Metabolite levels in rat H9c2 cardioblasts exposed to RSL3 with or without anti-ferroptotic compounds

H9c2 cells, a myoblast line from embryonic rat heart, were treated for 3 h with RSL3 to trigger ferroptosis, an iron-dependent cell death driven by lipid peroxidation. RSL3 inhibits glutathione peroxidase 4 (GPX4), the enzyme that detoxifies oxidized phospholipids. Cells also received ferrostatin-1 (a radical-trapping antioxidant), XJB-5-131 (a mitochondria-targeted radical scavenger) or its analog TSM-1005-44, each either alone or together with RSL3. Metabolites were extracted, derivatized and measured by gas chromatography-mass spectrometry.

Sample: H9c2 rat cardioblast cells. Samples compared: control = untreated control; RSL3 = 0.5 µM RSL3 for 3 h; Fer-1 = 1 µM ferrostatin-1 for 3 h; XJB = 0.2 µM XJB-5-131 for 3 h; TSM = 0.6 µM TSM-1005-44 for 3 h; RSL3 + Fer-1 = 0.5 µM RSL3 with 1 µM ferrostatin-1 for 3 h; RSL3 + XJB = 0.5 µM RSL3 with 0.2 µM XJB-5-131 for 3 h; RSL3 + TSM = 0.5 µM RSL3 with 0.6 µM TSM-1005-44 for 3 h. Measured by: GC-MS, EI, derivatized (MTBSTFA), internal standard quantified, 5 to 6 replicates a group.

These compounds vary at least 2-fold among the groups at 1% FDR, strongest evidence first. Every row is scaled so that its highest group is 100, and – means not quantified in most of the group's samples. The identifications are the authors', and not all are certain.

name,control,RSL3,Fer-1,XJB,TSM,RSL3 + Fer-1,RSL3 + XJB,RSL3 + TSM
Succinic acid,47,26,78,100,89,86,78,74
Glycine,61,17,73,100,92,76,51,78
Alanine,37,16,42,100,55,53,35,56
Glycolic acid,37,100,36,41,43,42,49,40
Stearic acid,41,100,42,51,47,48,54,46
Palmitic acid,45,100,46,52,53,53,58,49

Cells given RSL3 alone have the lowest glycine, alanine and succinate and the highest palmitic acid, stearic acid and glycolic acid. All three antioxidants, added with RSL3, prevent these extremes, and succinate in these cells is even above the untreated level. XJB-5-131 alone gives the highest glycine, alanine and succinate. Glycine is a building block of glutathione, and RSL3 kills many H9c2 cells within the 3 h, so part of the shift may come from dying cells.